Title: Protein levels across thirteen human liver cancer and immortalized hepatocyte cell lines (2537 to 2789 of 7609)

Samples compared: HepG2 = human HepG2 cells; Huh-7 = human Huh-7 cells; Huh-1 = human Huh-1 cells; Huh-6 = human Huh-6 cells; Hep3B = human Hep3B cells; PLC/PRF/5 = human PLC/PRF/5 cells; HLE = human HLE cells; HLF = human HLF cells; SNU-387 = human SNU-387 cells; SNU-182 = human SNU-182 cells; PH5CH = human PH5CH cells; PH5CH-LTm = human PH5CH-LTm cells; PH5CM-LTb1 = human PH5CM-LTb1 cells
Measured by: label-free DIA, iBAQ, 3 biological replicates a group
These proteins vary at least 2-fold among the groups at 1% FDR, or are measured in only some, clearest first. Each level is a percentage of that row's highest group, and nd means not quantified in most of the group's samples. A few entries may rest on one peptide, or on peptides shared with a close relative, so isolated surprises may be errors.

gene name	description	HepG2	Huh-7	Huh-1	Huh-6	Hep3B	PLC/PRF/5	HLE	HLF	SNU-387	SNU-182	PH5CH	PH5CH-LTm	PH5CM-LTb1
UBE2K	Ubiquitin-conjugating enzyme E2 K	38	46	41	36	100	39	62	80	18	41	36	34	35
SEC23B	Protein transport protein Sec23B	21	34	22	100	29	43	35	36	21	33	29	37	33
FOXA1	Hepatocyte nuclear factor 3-alpha	51	42	100	3	34	3	nd	nd	nd	nd	nd	nd	nd
WWC1	Protein KIBRA	8	12	7	79	27	5	100	70	nd	6	10	6	9
DPP9	Dipeptidyl peptidase 9	48	73	100	35	90	66	31	34	73	26	53	44	46
CNN2	Calponin-2	28	73	27	41	74	27	38	45	100	76	56	40	40
WRAP73	WD repeat-containing protein WRAP73	25	nd	10	100	8	35	59	60	18	22	22	nd	nd
HFE	Hereditary hemochromatosis protein	nd	nd	25	nd	2	50	15	40	100	nd	8	2	nd
ABRAXAS1	BRCA1-A complex subunit Abraxas 1	43	24	35	100	16	23	44	49	35	5	24	9	9
FAM50A	Protein FAM50A	23	22	43	100	24	69	56	74	56	29	48	45	53
ARMT1	Damage-control phosphatase ARMT1	77	100	44	43	58	85	30	42	38	74	26	15	20
IFIT5	Interferon-induced protein with tetratricopeptide repeats 5	33	8	3	8	nd	46	51	100	68	22	44	46	33
SMARCC2	SWI/SNF complex subunit SMARCC2	26	27	47	21	34	34	100	73	47	36	48	50	48
LSS	Lanosterol synthase	46	100	35	66	68	92	51	59	90	58	60	27	33
MLYCD	Malonyl-CoA decarboxylase, mitochondrial	100	30	61	33	33	56	10	15	21	40	17	14	19
UBASH3B	Ubiquitin-associated and SH3 domain-containing protein B	5	1	12	13	14	6	100	79	13	12	18	25	27
KHK	Ketohexokinase	56	nd	100	3	10	39	nd	nd	nd	nd	nd	nd	nd
PSPC1	Paraspeckle component 1	43	100	37	44	80	22	40	30	23	24	35	35	30
BRAT1	Integrator complex assembly factor BRAT1	38	50	24	44	67	46	67	64	52	35	65	80	100
LIPA	Lysosomal acid lipase/cholesteryl ester hydrolase	100	30	48	22	17	77	39	52	22	27	48	29	32
METTL15	12S rRNA N(4)-cytidine methyltransferase METTL15	45	23	44	28	22	30	33	33	8	40	57	44	100
CDC42BPG	Serine/threonine-protein kinase MRCK gamma	nd	nd	nd	100	38	3	nd	nd	nd	nd	nd	nd	nd
SULF2	Extracellular sulfatase Sulf-2	66	26	nd	35	nd	nd	nd	nd	100	30	10	nd	9
RNF14	E3 ubiquitin-protein ligase RNF14	nd	34	42	48	14	nd	100	73	59	37	27	21	16
TAF1C	TATA box-binding protein-associated factor RNA polymerase I subunit C	100	57	61	48	54	49	19	45	nd	83	30	1	28
NPC2	NPC intracellular cholesterol transporter 2	32	25	11	40	13	35	11	10	100	41	20	30	16
TMEM97	Sigma intracellular receptor 2	32	88	37	63	100	31	25	26	20	15	32	41	40
TUSC3	Dolichyl-diphosphooligosaccharide--protein glycosyltransferase subunit TUSC3	nd	nd	2	100	5	nd	17	36	nd	nd	nd	7	14
RBSN	Rabenosyn-5	9	23	19	23	21	9	20	14	100	58	28	20	23
CAMK1D	Calcium/calmodulin-dependent protein kinase type 1D	17	20	23	19	14	nd	17	20	100	16	26	23	19
SEPTIN7	Septin-7	27	40	27	40	60	39	51	53	99	100	55	65	54
MADD	MAP kinase-activating death domain protein	100	40	47	30	63	58	60	87	45	39	35	10	18
APEX1	DNA repair nuclease/redox regulator APEX1	79	56	100	37	63	38	57	46	20	41	33	49	44
MTMR10	Myotubularin-related protein 10	25	29	100	16	20	36	17	15	16	46	27	9	14
POLD2	DNA polymerase delta subunit 2	22	29	48	50	38	48	100	76	88	34	75	56	54
LMF2	Lipase maturation factor 2	40	51	14	38	31	32	44	23	100	10	21	37	35
EPS8L2	Epidermal growth factor receptor kinase substrate 8-like protein 2	72	25	29	92	100	33	3	10	29	13	45	39	60
GAS2L3	GAS2-like protein 3	nd	100	13	10	6	14	28	23	6	nd	8	35	46
RMND1	Required for meiotic nuclear division protein 1 homolog	100	26	33	28	23	51	10	18	28	61	15	16	24
ARPC3	Actin-related protein 2/3 complex subunit 3	31	44	37	38	51	28	32	31	100	60	43	38	30
MDC1	Mediator of DNA damage checkpoint protein 1	20	44	26	33	41	15	47	24	41	20	84	100	82
TFDP1	Transcription factor Dp-1	71	15	5	100	79	71	22	56	79	50	76	93	92
LARS2	Leucine--tRNA ligase, mitochondrial	100	60	55	74	52	44	36	26	16	40	34	38	38
MAGED2	Melanoma-associated antigen D2	24	24	28	88	20	100	48	28	75	75	37	44	37
WAC	WW domain-containing adapter protein with coiled-coil	35	36	51	40	41	39	46	56	42	17	89	84	100
HGH1	Protein HGH1 homolog	11	49	38	19	56	20	78	31	15	100	80	79	90
SQLE	Squalene monooxygenase	57	100	52	49	29	22	17	10	12	28	42	19	23
MTMR12	Myotubularin-related protein 12	100	19	21	31	67	20	29	22	68	71	50	42	48
PATJ	InaD-like protein	10	12	66	100	32	44	14	13	13	8	13	nd	7
ARPC4	Actin-related protein 2/3 complex subunit 4	28	37	36	36	45	24	24	26	100	56	42	45	41
PFN2	Profilin-2	43	30	54	44	21	61	79	100	70	70	45	44	28
HOMER1	Homer protein homolog 1	42	56	42	49	29	21	4	20	nd	100	5	3	nd
TRAPPC5	Trafficking protein particle complex subunit 5	21	32	41	31	34	27	60	56	74	45	72	92	100
SULT1C2	Sulfotransferase 1C2	61	38	9	25	100	36	13	8	12	9	6	13	11
ASB9	Ankyrin repeat and SOCS box protein 9	32	90	21	12	33	100	50	32	5	nd	12	17	5
DHDDS	Dehydrodolichyl diphosphate synthase complex subunit DHDDS	66	56	39	25	17	100	92	62	43	11	29	18	21
SLC25A22	Mitochondrial glutamate carrier 1	38	35	100	29	37	32	56	62	24	34	30	39	40
BLTP3B	Bridge-like lipid transfer protein family member 3B	15	100	49	21	40	38	27	38	11	16	20	7	20
ARHGEF40	Rho guanine nucleotide exchange factor 40	55	45	48	16	32	51	33	48	79	100	33	26	24
POMP	Proteasome maturation protein	5	13	11	17	16	9	71	11	100	96	55	80	76
MGME1	Mitochondrial genome maintenance exonuclease 1	62	34	30	100	23	17	32	33	7	22	38	31	35
HMBS	Porphobilinogen deaminase	65	38	29	66	42	100	41	52	19	44	27	38	39
DHX32	Putative pre-mRNA-splicing factor ATP-dependent RNA helicase DHX32	22	2	22	72	32	42	21	57	100	26	30	14	31
AHCYL1	S-adenosylhomocysteine hydrolase-like protein 1	10	23	25	20	10	21	23	25	23	9	10	6	100
HAUS8	HAUS augmin-like complex subunit 8	28	69	26	60	54	19	57	47	40	59	80	85	100
ZFHX3	Zinc finger homeobox protein 3	45	85	96	70	6	69	11	44	42	2	100	10	13
HADHA	Trifunctional enzyme subunit alpha, mitochondrial	100	34	54	39	21	76	43	31	46	54	25	30	28
CREG1	Protein CREG1	14	10	100	46	9	30	5	5	7	18	10	6	4
DSE	Dermatan-sulfate epimerase	nd	2	nd	nd	43	1	7	6	4	16	12	100	1
TRUB1	Pseudouridylate synthase TRUB1	74	58	48	38	22	75	82	73	35	50	83	74	100
UBXN8	UBX domain-containing protein 8	64	74	42	29	41	100	56	53	9	nd	26	15	27
SCAMP2	Secretory carrier-associated membrane protein 2	63	100	64	83	60	58	21	23	85	44	42	38	43
GGACT	Gamma-glutamylaminecyclotransferase	5	nd	nd	29	9	7	52	51	100	6	nd	nd	nd
WDR75	WD repeat-containing protein 75	100	37	81	83	35	98	73	82	17	51	45	24	32
CTBS	Di-N-acetylchitobiase	26	nd	nd	12	nd	36	6	6	100	75	nd	nd	nd
NCOR1	Nuclear receptor corepressor 1	32	55	56	37	53	17	50	40	41	100	52	49	50
TTC1	Tetratricopeptide repeat protein 1	17	19	21	34	26	11	56	27	55	40	62	88	100
HIBCH	3-hydroxyisobutyryl-CoA hydrolase, mitochondrial	100	44	85	42	34	60	29	32	28	37	28	25	33
PXN	Paxillin	27	24	26	72	47	18	63	100	87	48	46	44	40
TRIOBP	TRIO and F-actin-binding protein	27	48	19	57	39	43	57	80	100	69	36	34	25
GAPDH	Glyceraldehyde-3-phosphate dehydrogenase	37	50	71	47	40	100	68	70	67	26	44	60	62
AKT1	RAC-alpha serine/threonine-protein kinase	32	24	13	17	18	29	29	46	49	100	30	15	16
PSMG3	Proteasome assembly chaperone 3	55	22	64	38	80	100	84	94	68	64	87	60	70
LDAH	Lipid droplet-associated hydrolase	100	43	12	20	54	91	17	40	16	40	16	16	17
SRC	Proto-oncogene tyrosine-protein kinase Src	84	22	100	85	14	60	11	7	50	25	23	26	24
S100A1	Protein S100-A1	100	nd	nd	2	4	nd	nd	nd	4	nd	nd	nd	nd
RAB9A	Ras-related protein Rab-9A	24	59	26	82	24	68	100	72	57	15	39	46	58
TBC1D2B	TBC1 domain family member 2B	50	41	32	33	13	44	61	68	75	100	64	59	91
DEF6	Differentially expressed in FDCP 6 homolog	80	52	54	88	58	11	13	14	57	28	78	100	66
INAVA	Innate immunity activator protein	17	33	11	100	31	25	nd	nd	nd	67	29	19	27
PSMF1	Proteasome inhibitor PI31 subunit	100	55	54	62	48	21	90	83	87	62	62	51	63
EFNB2	Ephrin-B2	nd	nd	nd	46	14	15	16	nd	26	100	3	nd	nd
PKN1	Serine/threonine-protein kinase N1	67	18	31	78	97	71	74	100	64	92	83	71	72
UTP4	U3 small nucleolar RNA-associated protein 4 homolog	100	39	75	77	34	68	86	81	19	45	52	42	48
RAB10	Ras-related protein Rab-10	49	29	100	82	27	100	54	56	55	55	34	33	31
PTRHD1	Putative peptidyl-tRNA hydrolase PTRHD1	46	54	51	91	49	100	43	54	29	56	39	21	16
CTNNA2	Catenin alpha-2	30	9	16	12	18	14	21	25	100	23	27	3	nd
INPP5F	Phosphatidylinositide phosphatase SAC2	47	33	6	39	28	59	41	29	100	40	46	36	20
STK3	Serine/threonine-protein kinase 3	12	18	14	35	13	17	37	19	19	36	79	97	100
EEA1	Early endosome antigen 1	87	70	65	71	47	62	100	100	100	38	30	34	31
LENG9	Leukocyte receptor cluster member 9	8	nd	100	nd	21	47	nd	nd	38	28	20	11	13
RXRB	Retinoic acid receptor RXR-beta	41	38	55	16	67	45	53	58	57	41	67	100	90
TM9SF1	Transmembrane 9 superfamily member 1	100	40	63	19	28	29	13	27	36	21	17	15	16
APEX2	DNA-(apurinic or apyrimidinic site) endonuclease 2	4	nd	34	5	27	60	49	71	23	8	98	75	100
IREB2	Iron-responsive element-binding protein 2	21	21	100	47	82	61	15	21	7	13	9	5	9
CYLD	Ubiquitin carboxyl-terminal hydrolase CYLD	10	6	17	6	13	10	100	43	100	13	45	48	58
KMT2B	Histone-lysine N-methyltransferase 2B	78	82	26	80	55	100	57	31	nd	4	2	1	nd
PRKRA	Interferon-inducible double-stranded RNA-dependent protein kinase activator A	73	62	39	79	50	72	58	50	65	100	28	31	21
SMARCC1	SWI/SNF complex subunit SMARCC1	91	98	91	100	75	65	92	77	27	83	48	37	40
DNAJB5	DnaJ homolog subfamily B member 5	nd	97	nd	nd	nd	52	nd	39	3	100	7	11	14
CTPS1	CTP synthase 1	25	28	41	60	25	41	85	100	28	62	37	52	67
TRAP1	Heat shock protein 75 kDa, mitochondrial	94	31	100	89	54	61	60	63	36	35	64	82	88
DCAF8	DDB1- and CUL4-associated factor 8	47	36	100	40	43	54	82	56	16	54	18	13	12
ABCF1	ATP-binding cassette sub-family F member 1	58	37	45	44	100	87	48	54	34	27	60	60	53
PTBP2	Polypyrimidine tract-binding protein 2	9	32	24	35	20	70	100	65	44	15	29	76	60
NF1	Neurofibromin	11	37	45	34	71	60	53	67	100	82	74	92	96
FN3KRP	Ketosamine-3-kinase	31	36	24	4	10	27	100	26	42	39	29	22	21
STRN3	Striatin-3	76	100	25	24	40	26	41	31	33	34	28	25	26
ADISSP	Adipose-secreted signaling protein	39	35	50	48	31	20	67	48	36	32	66	89	100
MTARC1	Mitochondrial amidoxime-reducing component 1	100	89	32	44	76	6	nd	nd	nd	21	nd	nd	nd
SIRPA	Tyrosine-protein phosphatase non-receptor type substrate 1	17	12	14	26	nd	16	83	37	100	14	32	27	33
HLA-G	HLA class I histocompatibility antigen, alpha chain G	2	7	32	nd	nd	nd	45	64	100	9	nd	nd	nd
CCPG1	Cell cycle progression protein 1	16	16	23	5	5	100	10	7	43	11	4	12	12
WWTR1	WW domain-containing transcription regulator protein 1	9	nd	7	nd	8	2	34	26	100	21	54	17	20
FAM120B	Constitutive coactivator of peroxisome proliferator-activated receptor gamma	63	54	36	29	89	50	43	61	98	100	29	27	15
RBBP7	Histone-binding protein RBBP7	28	33	27	29	22	50	49	42	38	100	51	53	55
TIGAR	Fructose-2,6-bisphosphatase TIGAR	32	22	32	100	32	37	34	27	17	25	35	48	49
WBP2	WW domain-binding protein 2	11	20	23	5	15	38	100	52	49	42	39	30	48
FAM120C	Constitutive coactivator of PPAR-gamma-like protein 2	23	nd	4	nd	6	16	80	71	100	36	70	90	98
JAM3	Junctional adhesion molecule C	4	nd	nd	10	nd	nd	96	100	nd	nd	nd	nd	nd
MFSD6	Major facilitator superfamily domain-containing protein 6	25	39	2	21	41	63	nd	nd	93	51	43	48	100
FBXL6	F-box/LRR-repeat protein 6	47	33	23	60	38	10	31	31	nd	32	56	70	100
EHD3	EH domain-containing protein 3	23	30	31	27	36	29	52	75	100	49	75	67	75
ICA1	Islet cell autoantigen 1	9	16	32	86	100	17	11	12	11	13	7	8	6
HOOK3	Protein Hook homolog 3	31	66	24	46	23	42	62	50	100	48	89	96	94
DGKQ	Diacylglycerol kinase theta	26	45	8	18	58	26	34	35	30	100	21	nd	nd
SV2A	Synaptic vesicle glycoprotein 2A	11	nd	nd	23	5	nd	nd	nd	nd	57	100	92	80
PNKD	Probable thioesterase PNKD	79	29	51	15	54	100	7	28	nd	41	22	nd	5
MINPP1	Multiple inositol polyphosphate phosphatase 1	100	46	21	44	44	42	39	36	38	55	45	44	42
SEPTIN2	Septin-2	34	38	26	40	57	46	47	60	100	77	51	58	53
KIFBP	KIF-binding protein	31	24	76	50	25	51	100	77	50	63	49	27	24
DIMT1	Dimethyladenosine transferase	46	34	56	37	20	38	100	70	22	53	41	45	49
MCM7	DNA replication licensing factor MCM7	34	100	78	81	100	45	96	85	31	44	90	96	94
GUCY2C	Guanylyl cyclase C	nd	6	nd	nd	2	100	nd	nd	nd	nd	nd	nd	nd
ENO2	Gamma-enolase	40	31	55	58	21	44	58	58	100	30	33	54	58
ACADVL	Very long-chain specific acyl-CoA dehydrogenase, mitochondrial	29	14	100	21	43	45	14	33	60	13	33	24	33
TOR1AIP2	Torsin-1A-interacting protein 2	27	67	68	100	69	59	22	31	80	79	89	89	78
STX12	Syntaxin-12	15	36	20	23	12	20	39	21	100	38	21	23	21
VCP	Transitional endoplasmic reticulum ATPase	38	65	43	47	42	100	21	29	59	38	28	33	37
H1-4	Histone H1.4	76	48	39	46	44	35	31	36	100	33	69	90	73
CHAF1A	Chromatin assembly factor 1 subunit A	40	81	96	57	85	41	78	75	41	24	86	93	100
C5orf24	UPF0461 protein C5orf24	79	30	46	15	34	22	100	96	94	81	56	66	52
PUM2	Pumilio homolog 2	71	55	89	16	58	46	80	100	36	56	100	98	98
DNAJC16	DnaJ homolog subfamily C member 16	93	68	3	66	64	100	44	62	42	19	35	43	42
TARS1	Threonine--tRNA ligase 1, cytoplasmic	32	34	37	44	67	41	38	35	54	72	69	88	100
CHEK2	Serine/threonine-protein kinase Chk2	55	54	59	41	90	100	77	58	12	30	24	13	18
TBC1D23	TBC1 domain family member 23	27	25	35	27	39	37	22	16	100	43	41	38	39
PIN4	Peptidyl-prolyl cis-trans isomerase NIMA-interacting 4	91	62	87	51	68	100	48	58	43	87	45	25	21
ELAVL1	ELAV-like protein 1	62	60	41	57	78	25	48	47	66	69	86	96	100
FGFR3	Fibroblast growth factor receptor 3	100	87	14	35	75	52	41	26	nd	10	5	11	9
LRRN4	Leucine-rich repeat neuronal protein 4	nd	nd	nd	2	nd	nd	nd	nd	nd	100	nd	nd	nd
WEE1	Wee1-like protein kinase	52	74	49	53	100	6	17	11	10	5	10	nd	12
CAPZA1	F-actin-capping protein subunit alpha-1	35	40	27	38	42	40	54	48	100	41	47	60	56
GTPBP6	Putative GTP-binding protein 6	100	32	27	54	20	24	25	34	46	17	21	4	7
ANGPTL3	Angiopoietin-related protein 3	nd	100	33	nd	8	nd	<1	nd	2	nd	5	nd	3
TNS2	Tensin-2	15	2	<1	nd	11	nd	25	100	71	54	23	5	18
DPF3	Zinc finger protein DPF3	nd	nd	nd	nd	3	1	7	17	nd	nd	63	100	87
SEZ6L2	Seizure 6-like protein 2	40	nd	nd	nd	nd	12	nd	nd	6	100	59	76	42
PFKFB2	6-phosphofructo-2-kinase/fructose-2,6-bisphosphatase 2	43	15	50	38	100	91	32	41	32	77	54	44	72
PSMG1	Proteasome assembly chaperone 1	47	27	63	54	35	100	68	79	57	69	47	74	80
ALAD	Delta-aminolevulinic acid dehydratase	100	64	67	58	88	37	16	17	65	71	35	16	18
DEPTOR	DEP domain-containing mTOR-interacting protein	1	nd	100	nd	nd	3	nd	nd	nd	nd	nd	nd	nd
C10orf67	Uncharacterized protein C10orf67, mitochondrial	4	nd	13	21	nd	15	35	nd	100	33	35	26	31
AASDHPPT	L-aminoadipate-semialdehyde dehydrogenase-phosphopantetheinyl transferase	36	27	40	38	29	38	83	75	20	100	23	29	26
ERLIN2	Erlin-2	63	62	34	51	58	100	46	50	54	23	32	48	45
SPATA33	Spermatogenesis-associated protein 33	49	32	23	69	<1	nd	10	100	nd	13	45	nd	nd
NUS1	Dehydrodolichyl diphosphate synthase complex subunit NUS1	80	32	52	30	14	100	62	62	11	nd	6	21	9
CCNA2	Cyclin-A2	42	65	38	58	65	24	47	56	13	21	100	69	98
PFDN6	Prefoldin subunit 6	55	69	94	61	52	86	93	100	64	65	48	24	15
IMPDH2	Inosine-5'-monophosphate dehydrogenase 2	35	40	68	55	30	32	100	78	27	38	33	40	37
THY1	Thy-1 membrane glycoprotein	nd	nd	nd	nd	2	nd	66	15	85	nd	49	100	23
NCOA7	Nuclear receptor coactivator 7	10	32	13	7	11	44	15	27	100	3	43	14	20
LDLR	Low-density lipoprotein receptor	38	100	34	21	39	32	44	51	45	35	31	33	39
TRMT1L	tRNA (guanine(27)-N(2))-dimethyltransferase	55	22	29	41	36	100	45	66	17	61	34	45	46
NUAK1	NUAK family SNF1-like kinase 1	nd	11	nd	9	16	11	nd	nd	24	100	12	nd	nd
B9D1	B9 domain-containing protein 1	nd	28	40	12	nd	4	89	100	nd	53	31	nd	nd
RIOK3	Serine/threonine-protein kinase RIO3	21	17	31	51	27	37	47	60	100	85	25	16	14
SBNO1	Protein strawberry notch homolog 1	55	70	38	79	76	82	100	92	14	49	67	52	59
ACTB	Actin, cytoplasmic 1	27	39	27	40	56	27	45	39	100	72	53	62	59
MECP2	Methyl-CpG-binding protein 2	41	23	42	15	26	38	41	28	100	64	63	53	56
DCK	Deoxycytidine kinase	34	29	27	28	100	46	79	81	41	41	76	53	58
ALKBH8	tRNA (carboxymethyluridine(34)-5-O)-methyltransferase ALKBH8	9	5	23	8	21	57	100	77	4	2	22	42	27
NDUFA13	NADH dehydrogenase [ubiquinone] 1 alpha subcomplex subunit 13	100	49	52	33	48	55	42	34	53	46	34	21	16
ARL2	ADP-ribosylation factor-like protein 2	42	24	38	38	45	52	74	62	60	55	77	100	96
ARFGEF2	Brefeldin A-inhibited guanine nucleotide-exchange protein 2	99	40	67	45	24	100	43	67	34	47	26	21	21
EPS15	Epidermal growth factor receptor substrate 15	25	28	27	33	22	23	42	31	100	36	29	41	55
PCYT1A	Choline-phosphate cytidylyltransferase A	61	49	52	45	41	63	29	26	100	21	50	45	41
MAP9	Microtubule-associated protein 9	nd	nd	nd	5	nd	29	47	39	nd	100	5	nd	nd
FBXO21	F-box only protein 21	55	21	100	69	41	81	24	65	3	63	29	8	14
AGPAT5	1-acyl-sn-glycerol-3-phosphate acyltransferase epsilon	100	36	82	27	22	32	53	50	47	6	22	38	41
FREM2	FRAS1-related extracellular matrix protein 2	nd	<1	nd	11	100	nd	nd	4	nd	nd	1	nd	nd
GIPC1	PDZ domain-containing protein GIPC1	19	55	29	40	73	54	44	44	60	97	100	75	86
NRBP2	Nuclear receptor-binding protein 2	5	nd	3	24	nd	19	28	6	100	40	40	37	40
PPP1R14A	Protein phosphatase 1 regulatory subunit 14A	nd	nd	5	nd	nd	9	nd	nd	nd	100	nd	nd	nd
NCKAP5L	Nck-associated protein 5-like	19	23	57	nd	40	70	28	16	6	57	100	80	66
FOXK1	Forkhead box protein K1	40	23	55	46	48	25	37	43	62	52	74	100	97
ARPIN	Arpin	28	60	28	37	60	87	26	27	100	52	58	39	37
MFN1	Mitofusin-1	53	48	34	72	31	19	33	35	55	100	56	44	41
SLC19A1	Reduced folate transporter	67	33	38	39	49	43	44	38	18	44	65	84	100
ZNRD2	Protein ZNRD2	12	28	23	14	43	16	100	31	64	6	51	47	46
ATP5PB	ATP synthase peripheral stalk subunit b, mitochondrial	100	60	70	64	49	58	47	51	38	59	37	33	21
SH3RF1	E3 ubiquitin-protein ligase SH3RF1	nd	52	26	54	30	nd	100	94	11	10	94	91	92
POP1	Ribonucleases P/MRP protein subunit POP1	27	34	69	34	34	25	64	30	17	38	75	100	94
PI4K2A	Phosphatidylinositol 4-kinase type 2-alpha	43	48	38	29	25	61	58	56	100	66	77	79	77
TFPI	Tissue factor pathway inhibitor	100	31	47	nd	10	92	72	55	60	nd	15	13	11
SPECC1L	Cytospin-A	47	71	17	64	90	46	57	64	55	67	100	68	70
INA	Alpha-internexin	nd	4	nd	nd	nd	59	nd	nd	nd	55	46	100	9
DHFR	Dihydrofolate reductase	18	27	65	25	26	17	100	54	37	18	41	60	60
PACC1	Proton-activated chloride channel	30	63	8	13	39	19	17	53	6	97	78	76	100
LEMD2	LEM domain-containing protein 2	60	28	28	40	81	98	64	66	100	50	63	57	54
POLR1G	DNA-directed RNA polymerase I subunit RPA34	38	40	55	51	41	37	100	76	16	41	48	43	33
DUS2	tRNA-dihydrouridine(20) synthase [NAD(P)+]-like	68	66	93	58	14	48	39	47	9	52	61	86	100
SEC62	Translocation protein SEC62	35	58	21	27	57	100	36	28	72	47	59	63	54
FKBP2	Peptidyl-prolyl cis-trans isomerase FKBP2	23	30	22	25	41	100	47	36	35	25	23	24	22
NUDT3	Diphosphoinositol polyphosphate phosphohydrolase 1	81	34	62	5	70	100	59	53	26	47	43	20	17
ULBP2	UL16-binding protein 2	nd	nd	nd	nd	nd	nd	nd	nd	20	100	7	nd	3
POLR2K	DNA-directed RNA polymerases I, II, and III subunit RPABC4	43	24	35	38	41	17	34	32	28	36	60	100	84
TNKS1BP1	182 kDa tankyrase-1-binding protein	26	45	36	43	60	41	63	75	98	98	100	99	100
PDCD2L	Programmed cell death protein 2-like	35	46	100	51	82	48	88	80	16	64	43	34	52
ATP7A	Copper-transporting ATPase 1	21	15	24	11	19	28	21	32	100	28	22	nd	3
NKIRAS2	NF-kappa-B inhibitor-interacting Ras-like protein 2	100	49	41	39	65	55	39	42	22	92	30	10	15
ECD	Protein ecdysoneless homolog	31	28	47	56	36	41	60	55	18	20	100	71	84
USP48	Ubiquitin carboxyl-terminal hydrolase 48	50	43	25	100	36	27	86	98	75	66	75	95	82
ZNF646	Zinc finger protein 646	19	4	6	11	19	4	12	22	6	100	23	9	9
JCAD	Junctional cadherin 5-associated protein	nd	20	nd	42	5	nd	42	63	2	22	100	59	82
ZNF439	Zinc finger protein 439	100	63	82	42	59	24	95	86	27	39	28	16	17
PTGES2	Prostaglandin E synthase 2	66	67	100	97	36	37	36	33	25	28	35	42	37
BID	BH3-interacting domain death agonist	18	58	44	14	68	19	31	4	34	72	100	97	80
FBXO5	F-box only protein 5	43	26	37	52	100	17	89	63	33	6	98	52	42
NR2F6	Nuclear receptor subfamily 2 group F member 6	74	100	48	64	56	73	nd	40	4	71	48	22	16
SFXN5	Sideroflexin-5	100	55	51	66	18	21	13	13	16	64	15	20	17
ME3	NADP-dependent malic enzyme, mitochondrial	13	33	49	42	12	26	70	53	100	20	30	28	25
GRAMD4	GRAM domain-containing protein 4	64	55	6	100	81	7	3	nd	4	10	9	2	nd
ARHGEF35	Rho guanine nucleotide exchange factor 35	6	53	36	40	100	23	24	10	15	48	44	17	13
PGK2	Phosphoglycerate kinase 2	53	7	43	15	21	63	40	47	100	53	27	77	60
SLC22A9	Organic anion transporter 7	11	100	42	nd	26	nd	nd	nd	nd	nd	5	nd	11
MGAT1	Alpha-1,3-mannosyl-glycoprotein 2-beta-N-acetylglucosaminyltransferase	74	73	49	100	37	19	31	38	90	35	39	44	44
REPIN1	DNA-binding protein REPIN1	71	57	92	49	100	43	15	19	21	25	31	23	14
RC3H1	Roquin-1	87	100	78	74	81	38	22	52	12	17	32	7	14
VAMP4	Vesicle-associated membrane protein 4	4	nd	8	11	33	28	14	10	100	18	65	67	75
SRM	Spermidine synthase	53	56	100	64	21	92	61	51	59	56	41	53	52
DNAJB2	DnaJ homolog subfamily B member 2	19	39	23	33	42	20	47	43	100	48	60	52	75
SLC30A6	Zinc transporter 6	20	20	33	17	15	64	36	39	100	33	12	15	22